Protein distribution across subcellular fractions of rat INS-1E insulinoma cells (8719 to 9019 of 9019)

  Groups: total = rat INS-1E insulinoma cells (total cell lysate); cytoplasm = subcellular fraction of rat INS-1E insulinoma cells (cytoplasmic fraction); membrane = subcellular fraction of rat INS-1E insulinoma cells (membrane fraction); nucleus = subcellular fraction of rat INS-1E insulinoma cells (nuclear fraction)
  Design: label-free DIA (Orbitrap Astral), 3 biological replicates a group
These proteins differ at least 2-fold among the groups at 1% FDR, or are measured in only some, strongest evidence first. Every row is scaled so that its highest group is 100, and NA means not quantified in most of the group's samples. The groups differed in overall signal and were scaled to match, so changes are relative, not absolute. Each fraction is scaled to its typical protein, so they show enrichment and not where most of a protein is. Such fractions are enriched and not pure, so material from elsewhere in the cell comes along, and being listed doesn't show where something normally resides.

gene	protein_name	total	cytoplasm	membrane	nucleus
Thsd7a	Thrombospondin type-1 domain-containing protein 7A	47	NA	56	100
Rab39a	small monomeric GTPase	73	42	100	91
Itpr2	Inositol 1,4,5-trisphosphate receptor	48	NA	100	80
Lin7c	Protein lin-7 homolog C	50	44	56	100
Arf6	ADP-ribosylation factor 6	100	100	46	48
Vegfb	Vascular endothelial growth factor B	46	NA	68	100
Irak4	Interleukin-1 receptor-associated kinase 4	42	100	NA	NA
Spata13	Spermatogenesis associated 13	55	NA	38	100
Fancm	RNA helicase	43	40	44	100
Neurl1	E3 ubiquitin-protein ligase NEURL1	61	95	43	100
Cdhr2	Cadherin-related family member 2	65	NA	100	48
Taf9	Transcription initiation factor TFIID subunit 9	70	41	100	51
Rab15	Ras-related protein Rab-15	39	NA	100	89
Card6	Caspase recruitment domain family, member 6	79	100	51	40
Cradd	CASP2 and RIPK1 domain containing adaptor with death domain	44	100	NA	NA
Comtd1	Catechol-O-methyltransferase domain containing 1	45	NA	100	81
Lrrc75a	Leucine rich repeat containing 75A	42	NA	37	100
ENSRNOG00000064080	Friend virus susceptibility 1	43	NA	73	100
Tmem200a	Transmembrane protein 200A	42	NA	100	78
Sh3bp4	SH3 domain-binding protein 4	47	100	36	70
Cracr2a	Calcium release activated channel regulator 2A	48	NA	100	48
Ttbk2	non-specific serine/threonine protein kinase	58	100	44	82
Ap1s3	AP complex subunit sigma	70	NA	43	100
Pex11g	Peroxisomal biogenesis factor 11 gamma	40	NA	100	NA
Adgrl2	Adhesion G protein-coupled receptor L2	48	NA	61	100
Atxn3	Ataxin-3	42	100	NA	NA
Dnajc16	DnaJ homolog subfamily C member 16	49	NA	100	86
Flrt2	Leucine-rich repeat transmembrane protein FLRT2	33	NA	36	100
Slc17a9	Voltage-gated purine nucleotide uniporter SLC17A9	41	NA	100	NA
Mtfp1	Mitochondrial fission process protein 1	38	NA	89	100
Ska3	SKA complex subunit 3	59	100	39	NA
Rc3h2	RING-type E3 ubiquitin transferase	64	44	100	87
Slc39a14	Metal cation symporter ZIP14	42	NA	100	46
Tfcp2l1	Transcription factor CP2-like 1	42	NA	63	100
Cnot6	CCR4-NOT transcription complex subunit 6	68	42	100	88
Tmem59l	Transmembrane protein 59-like	44	NA	100	43
Gpatch4	G patch domain-containing protein 4	48	NA	70	100
Cxxc4	CXXC-type zinc finger protein 4	47	NA	100	45
Gcgr	Glucagon receptor	34	NA	100	NA
Pcbp4	Poly(rC) binding protein 4	100	67	55	44
Notch2	Neurogenic locus notch homolog protein 2	39	NA	100	74
Isca2	Iron-sulfur cluster assembly 2	42	NA	100	39
Cox11	Cytochrome c oxidase copper chaperone COX11	42	NA	77	100
Polr2a	DNA-directed RNA polymerase subunit	50	52	65	100
Rab8b	Ras-related protein Rab-8B	100	40	99	89
Trpm4	Transient receptor potential cation channel subfamily M member 4	35	NA	44	100
Mertk	Tyrosine-protein kinase Mer	47	NA	75	100
Ccdc82	Coiled-coil domain-containing protein 82	48	48	100	49
Ralgds	Ral guanine nucleotide dissociation stimulator	35	100	NA	NA
Mospd1	Motile sperm domain-containing protein 1	56	NA	100	44
Mfng	MFNG O-fucosylpeptide 3-beta-N-acetylglucosaminyltransferase	42	NA	65	100
Zfp696	RIKEN cDNA 9130023H24 gene like	44	NA	100	40
Rcn3	Reticulocalbin-3	38	NA	100	NA
Pcbp3	Poly(rC) binding protein 3	62	100	46	63
Kif5a	Kinesin family member 5A	45	100	48	46
Fmo5	Flavin-containing monooxygenase 5	47	NA	100	NA
Ogg1	N-glycosylase/DNA lyase	65	62	100	49
Serbp1	SERPINE1 mRNA-binding protein 1	46	67	100	86
Vdr	Vitamin D3 receptor	85	100	61	46
Asb9	Ankyrin repeat and SOCS box-containing 9	42	100	NA	NA
Rusc1	Farnesyl diphosphate synthase	48	46	59	100
Nek6	Serine/threonine-protein kinase Nek6	48	100	NA	NA
Thap1	THAP domain-containing protein 1	44	NA	68	100
Usp7	Ubiquitin carboxyl-terminal hydrolase 7	54	59	49	100
Klhl29	Kelch-like family member 29	70	100	44	54
Kctd1	Potassium channel tetramerization domain containing 1	49	94	59	100
L1cam	L1 cell adhesion molecule	43	NA	54	100
Bace1	Beta-secretase 1	72	NA	100	42
Zxdc	ZXD family zinc finger C	49	NA	39	100
Eri1	3'-5' exoribonuclease 1	51	50	100	67
Chn2	Beta-chimaerin	44	100	NA	NA
Fndc10	Fibronectin type III domain-containing protein 10	59	NA	100	41
Sgo1	Shugoshin 1	NA	NA	35	100
Prr15l	Proline rich 15-like	51	100	45	NA
Grik5	Glutamate receptor ionotropic, kainate 5	58	NA	100	43
Tmem17	Transmembrane protein 17	41	NA	100	40
Rgs17	Regulator of G-protein signaling 17	39	NA	42	100
Sppl2b	Signal peptide peptidase-like 2B	47	NA	100	51
Zbtb17	Zinc finger and BTB domain-containing protein 17	40	NA	100	67
Ninj1	Ninjurin-1	45	NA	55	100
Nckap5l	NCK-associated protein 5-like	60	100	47	54
Kcna4	Potassium voltage-gated channel subfamily A member 4	40	NA	89	100
Abcc1	Multidrug resistance-associated protein 1	51	NA	100	80
Lrp3	LDL receptor related protein 3	36	NA	100	44
Nmrk1	Nicotinamide riboside kinase 1	40	100	NA	NA
Dync2li1	Cytoplasmic dynein 2 light intermediate chain 1	48	100	NA	NA
Endov	Endonuclease V	38	100	NA	NA
Klf9	KLF transcription factor 9	57	NA	100	47
Ralgdsl1	Ral guanine nucleotide dissociation stimulator like 1	45	100	NA	NA
Twsg1	Twisted gastrulation BMP signaling modulator 1	45	NA	100	NA
Pet100	PET100 cytochrome c oxidase chaperone	42	NA	100	56
Fgf12	Fibroblast growth factor 12	48	77	87	100
Mpnd	MPN domain-containing protein	58	47	70	100
Rcan1	Calcipressin-1	45	100	NA	NA
Ppp1r14c	Protein phosphatase 1 regulatory subunit 14C	44	100	NA	NA
Klf12	KLF transcription factor 12	53	NA	100	47
Rnf170	E3 ubiquitin-protein ligase RNF170	48	NA	100	58
Alg14	UDP-N-acetylglucosamine transferase subunit ALG14	42	NA	100	60
Cttnbp2	Cortactin-binding protein 2	57	100	41	NA
Eid2	EP300 interacting inhibitor of differentiation 2	42	100	NA	NA
Cldn7	Claudin-7	40	NA	71	100
Stk17b	Serine/threonine-protein kinase 17B	39	100	NA	NA
Ank1	Ankyrin 1	58	100	47	62
Junb	Transcription factor JunB	48	NA	95	100
Tagln3	Transgelin-3	86	93	43	100
Cdr2	Cerebellar degeneration-related 2	50	58	100	45
Il3ra	Interleukin-3 receptor subunit alpha	50	NA	100	46
Kiaa0232	KIAA0232 homolog	59	46	78	100
Slc12a8	Solute carrier family 12 member 8	45	NA	100	NA
Nhlrc1	E3 ubiquitin-protein ligase NHLRC1	41	82	NA	100
Nf1	Neurofibromin	50	61	59	100
Cep19	Centrosomal protein of 19 kDa	36	NA	NA	100
Extl3	Exostosin-like glycosyltransferase 3	54	NA	100	68
St6gal1	Beta-galactoside alpha-2,6-sialyltransferase 1	37	NA	100	52
Pnkd	PNKD metallo-beta-lactamase domain containing	48	NA	98	100
Clic2	Chloride intracellular channel protein 2	45	100	NA	59
Brd10	Bromodomain containing 10	46	61	40	100
Rab10	small monomeric GTPase	77	83	100	47
Trim65	E3 ubiquitin-protein ligase TRIM65	47	100	NA	NA
Btbd2	BTB domain containing 2	37	60	38	100
Hdac11	Histone deacetylase 11	53	39	100	92
Ubxn8	UBX domain protein 8	47	NA	100	55
Ldhd	Probable D-lactate dehydrogenase, mitochondrial	47	NA	100	78
Sstr2	Somatostatin receptor type 2	50	NA	100	64
Gtf2e2	Transcription initiation factor IIE subunit beta	74	100	49	73
Zfp583	Zinc finger protein 583	39	NA	NA	100
C2h5orf22	Similar to human chromosome 5 open reading frame 22	42	100	NA	NA
Rab33a	small monomeric GTPase	62	37	100	57
Serinc3	Serine incorporator 3	55	38	84	100
Tmem44	Transmembrane protein 44	70	NA	100	43
Scn3a	Sodium channel protein	52	NA	100	90
Nicn1	Nicolin 1, tubulin polyglutamylase complex subunit	42	NA	65	100
Mbnl3	Muscleblind-like splicing regulator 3	56	48	43	100
Mzt2b	Mitotic spindle organizing protein 2B	57	100	60	47
Atxn2	Ataxin 2	88	100	93	49
Ssc5d	Soluble scavenger receptor cysteine-rich domain-containing protein SSC5D	49	NA	100	48
Rpl30l1	Large ribosomal subunit protein eL30	67	46	80	100
Eaf1	ELL associated factor 1	44	100	55	67
C5h9orf85	Uncharacterized protein	57	40	55	100
Il10rb	Tissue factor	62	NA	100	40
Thoc3	THO complex subunit 3	52	54	100	47
Ankrd17	Ankyrin repeat domain-containing protein 17	71	67	100	50
Csrp2	Cysteine and glycine-rich protein 2	100	94	48	63
Plekho1	Pleckstrin homology domain-containing family O member 1	38	NA	69	100
Deaf1	Deformed epidermal autoregulatory factor 1 homolog	46	NA	100	49
Gnat3	Guanine nucleotide-binding protein G(t) subunit alpha-3	95	100	45	56
Rimklb	N-acetylaspartylglutamate synthase	46	100	NA	NA
Fhip2b	FHF complex subunit HOOK interacting protein 2B	87	NA	100	48
Slc2a5	Solute carrier family 2, facilitated glucose transporter member 5	46	NA	65	100
Dnaaf3	Dynein axonemal assembly factor 3	38	100	NA	NA
Rap2a	Ras-related protein Rap-2	47	NA	78	100
Brinp1	BMP/retinoic acid-inducible neural-specific protein 1	38	NA	59	100
Mdm4	Protein Mdm4	68	100	38	NA
ENSRNOG00000064328	Large ribosomal subunit protein eL21	59	41	89	100
Kxd1	KxDL motif-containing protein 1	47	NA	100	78
Rnf145	RING finger protein 145	44	NA	100	NA
Rnf214	Ring finger protein 214	79	100	78	43
Pcdhgc5	Protocadherin gamma subfamily B, 7	48	NA	100	87
Ankzf1	tRNA endonuclease ANKZF1	61	79	49	100
Slc26a11	Solute carrier family 26 member 11	49	NA	100	89
Med7	Mediator of RNA polymerase II transcription subunit 7	64	45	100	82
Il18	Interleukin-18	42	100	NA	NA
Dnajc12	DnaJ homolog subfamily C member 12	39	100	NA	NA
Zfp772	Zinc finger protein 772	48	NA	100	76
Garnl3	GTPase activating Rap/RanGAP domain-like 3	53	100	41	NA
Dnai1	Dynein axonemal intermediate chain 1	42	100	NA	NA
Col14a1	Collagen alpha-1(XIV) chain	44	NA	63	100
Plppr1	Phospholipid phosphatase-related protein type 1	54	NA	49	100
Fam13a	Family with sequence similarity 13, member A	43	100	NA	NA
Rps2	Small ribosomal subunit protein uS5	52	49	71	100
Uxt	Protein UXT	64	100	62	48
Cbln1	Cerebellin-1	74	NA	100	42
Prr7	Proline-rich protein 7	42	NA	49	100
Slc9a9	Sodium/hydrogen exchanger 9	50	NA	100	49
Slc38a3	Sodium-coupled neutral amino acid transporter 3	53	NA	63	100
Zbed4	Zinc finger, BED-type containing 4	49	NA	74	100
Eif3k	Eukaryotic translation initiation factor 3 subunit K	54	59	100	48
Arnt2	Aryl hydrocarbon receptor nuclear translocator 2	69	100	NA	43
Polg2	DNA polymerase subunit gamma-2	49	NA	100	44
Prmt7	Protein arginine N-methyltransferase 7	53	100	NA	NA
Pfkfb1	6-phosphofructo-2-kinase/fructose-2,6-bisphosphatase 1	44	100	NA	NA
Ccdc181	Coiled-coil domain-containing protein 181	41	NA	NA	100
Eda	Ectodysplasin-A	40	NA	100	58
Mppe1	Metallophosphoesterase 1	44	NA	100	61
Insrr	Insulin receptor-related protein	54	NA	100	66
Cdr2l	Cerebellar degeneration-related protein 2-like	76	100	96	49
Prr11	Proline rich 11	47	NA	73	100
Atf2	Cyclic AMP-dependent transcription factor ATF-2	49	44	100	81
Mpp3	MAGUK p55 subfamily member 3	58	57	41	100
Bmpr1a	Bone morphogenetic protein receptor type-1A	49	NA	100	59
Prxl2c	Peroxiredoxin like 2C	100	64	46	41
Spred2	Sprouty-related, EVH1 domain-containing protein 2	70	NA	43	100
Rfx7	Regulatory factor X, 7	61	57	100	49
Ap1ar	Adaptor-related protein complex 1 associated regulatory protein	53	NA	100	49
Tm2d2	TM2 domain-containing protein 2	40	NA	100	73
Slc25a14	Solute carrier family 25 member 14	44	NA	100	56
Sema4f	Semaphorin-4F	50	NA	100	82
Zmym1	Zinc finger MYM-type containing 1	75	100	49	72
Kcnj6	G protein-activated inward rectifier potassium channel 2	54	NA	100	49
Zfp36l2	mRNA decay activator protein ZFP36	55	100	40	65
Mettl21a	Protein N-lysine methyltransferase METTL21A	41	100	NA	NA
Synj2	Synaptojanin-2	55	100	46	72
Insr	Tyrosine-protein kinase receptor	47	NA	55	100
Polq	DNA polymerase theta	57	41	59	100
Cyp2u1	Cytochrome P450 2U1	47	NA	100	NA
Znf639	Zinc finger protein 639	66	44	94	100
Tmem8b	Transmembrane protein 8B	43	NA	100	65
Cdhr1	Cadherin-related family member 1	42	NA	100	NA
Sstr3	Somatostatin receptor type 3	87	40	96	100
Prune2	Protein prune homolog 2	100	41	95	44
Pdzrn3	E3 ubiquitin-protein ligase PDZRN3	47	52	64	100
Taf10	Transcription initiation factor TFIID subunit 10	50	95	100	47
Akr1c13	Aldo-keto reductase family 1, member C13	47	100	NA	NA
Nt5m	5',3'-nucleotidase, mitochondrial	59	NA	100	48
Cdc20	Cell division cycle protein 20 homolog	59	50	100	59
Rgs9	Regulator of G-protein signaling 9	61	46	96	100
Frmd8	FERM domain-containing protein 8	75	54	100	50
Dusp8	Dual specificity protein phosphatase 8	44	100	NA	NA
Xaf1	XIAP associated factor 1	59	100	44	100
Shisa6	Shisa family member 6	48	NA	66	100
Aamdc	Mth938 domain-containing protein	56	100	NA	NA
Pabpc4	Polyadenylate-binding protein	53	48	76	100
Rad54l	RAD54 like	59	64	100	42
Apex2	DNA-(apurinic or apyrimidinic site) endonuclease	57	67	100	50
Tedc1	Tubulin epsilon and delta complex 1	58	48	100	65
Akap7	A-kinase anchor protein 7 isoforms delta and gamma	57	48	100	90
Nmnat2	Nicotinamide/nicotinic acid mononucleotide adenylyltransferase 2	46	NA	100	49
Srebf1	Sterol regulatory element-binding protein 1	48	NA	90	100
Trappc2b	Trafficking protein particle complex subunit 2B	83	100	45	76
Gas2	Growth arrest-specific protein 2	45	100	NA	NA
Slc37a3	Sugar phosphate exchanger 3	45	NA	100	60
Kdelr2	ER lumen protein-retaining receptor 2	42	NA	100	58
Ifnar2	Interferon alpha/beta receptor 2	42	NA	70	100
Stard7	StAR-related lipid transfer protein 7, mitochondrial	77	100	94	46
Arrdc4	Arrestin domain containing 4	49	49	100	93
Fam83d	Family with sequence similarity 83, member D	52	48	71	100
Tubgcp4	Gamma-tubulin complex component	56	75	49	100
Fam204a	Family with sequence similarity 204, member A	68	49	100	57
Rab6a	Ras-related protein Rab-6A	92	48	100	83
Mgll	Monoglyceride lipase	100	61	73	43
Ahnak	AHNAK nucleoprotein	57	100	NA	44
Obi1	ORC ubiquitin ligase 1	74	47	100	100
Mex3a	Mex-3 RNA binding family member A	47	63	49	100
Fau	Small ribosomal subunit protein eS30	65	47	61	100
Atg10	Ubiquitin-like-conjugating enzyme ATG10	43	100	NA	NA
LOC120102351	RING1 and YY1 binding protein	88	50	100	96
Tspan33	Tetraspanin	43	NA	55	100
Ap5s1	Adaptor related protein complex 5 subunit sigma 1	67	100	56	43
Ets2	ETS proto-oncogene 2, transcription factor	89	100	45	98
Rnf26	Ring finger protein 26	59	NA	100	54
Adamts10	A disintegrin and metalloproteinase with thrombospondin motifs 10	44	NA	100	82
Ppp2r2b	Serine/threonine-protein phosphatase 2A 55 kDa regulatory subunit B beta isoform	45	100	NA	77
Dffb	DNA fragmentation factor subunit beta	43	100	45	NA
C7h8orf33	Similar to human chromosome 8 open reading frame 33	52	100	49	58
Plppr5	Phospholipid phosphatase-related protein type 5	43	NA	100	67
Gria4	Glutamate receptor	49	NA	100	NA
Ubr5	E3 ubiquitin-protein ligase UBR5	60	50	75	100
Tspan15	Tetraspanin	47	NA	60	100
Chst1	Carbohydrate sulfotransferase 1	49	NA	61	100
Lsm10	U7 snRNA-associated Sm-like protein LSm10	50	72	44	100
Dpp10	Inactive dipeptidyl peptidase 10	58	NA	47	100
Btbd7	BTB/POZ domain-containing protein 7	47	59	NA	100
Coa4	Cytochrome c oxidase assembly factor 4 homolog	48	NA	100	NA
Mettl4	Methyltransferase 4, N6-adenosine	52	100	45	NA
Unc5a	Netrin receptor UNC5A	49	NA	63	100
Mettl8	tRNA N(3)-cytidine methyltransferase	44	NA	100	75
Tle3	TLE family member 3, transcriptional corepressor	85	100	49	75
C8h15orf61	Similar to human chromosome 15 open reading frame 61	48	NA	100	NA
Mzt1	Mitotic spindle organizing protein 1	84	45	54	100
Rhof	Ras homolog family member F, filopodia associated	78	76	100	48
Rnft1	E3 ubiquitin-protein ligase RNFT1	49	NA	100	51
Scube1	Signal peptide, CUB domain and EGF like domain containing 1	47	NA	71	100
Tmem104	Transmembrane protein 104	48	63	100	81
Tspan3	Tetraspanin-3	70	NA	100	53
Ogfod3	2-oxoglutarate and iron-dependent oxygenase domain-containing protein 3	58	NA	100	70
Usp45	Ubiquitin carboxyl-terminal hydrolase	47	100	65	NA
Limk2	LIM domain kinase 2	67	62	100	49
Armc1	Armadillo repeat-containing protein 1	73	100	48	99
Mpv17	Mitochondrial inner membrane protein Mpv17	58	NA	100	46
Arhgap26	Rho GTPase-activating protein 26	49	100	52	NA
Gk5	Glycerol kinase 5	47	NA	100	NA
Pdia2	Protein disulfide-isomerase A2	66	NA	100	50
Snapc3	snRNA-activating protein complex subunit 3	50	61	76	100
Col1a2	Collagen alpha-2(I) chain	49	NA	100	NA
ENSRNOG00000063117	LINE-1 retrotransposable element ORF1 protein	69	84	49	100
Slc16a11	Monocarboxylate transporter 11	48	NA	87	100
Cinp	Cyclin-dependent kinase 2-interacting protein	48	100	80	53
Polr2h	DNA-directed RNA polymerases I, II, and III subunit RPABC3	53	48	78	100
Csmd2	CUB and Sushi multiple domains 2	58	NA	100	83
Cyb5b	Cytochrome b5 type B	39	NA	100	56
Cox20	Cytochrome c oxidase assembly protein COX20, mitochondrial	62	NA	100	49
Pusl1	tRNA pseudouridine synthase	53	NA	51	100
Alkbh7	Alpha-ketoglutarate-dependent dioxygenase alkB homolog 7, mitochondrial	70	NA	100	58
Timm22	Mitochondrial import inner membrane translocase subunit Tim22	52	NA	100	58
Vsig10	V-set and immunoglobulin domain containing 10	51	NA	100	52
Timm10	Mitochondrial import inner membrane translocase subunit Tim10	67	NA	100	62
Rpain	RPA-interacting protein	100	91	NA	NA
Map2k6	mitogen-activated protein kinase kinase	NA	100	NA	NA
Fam89a	Protein FAM89A	NA	100	NA	NA
Epop	Elongin BC and polycomb repressive complex 2 associated protein	NA	NA	NA	100
Mical1	[F-actin]-monooxygenase MICAL1	NA	100	NA	NA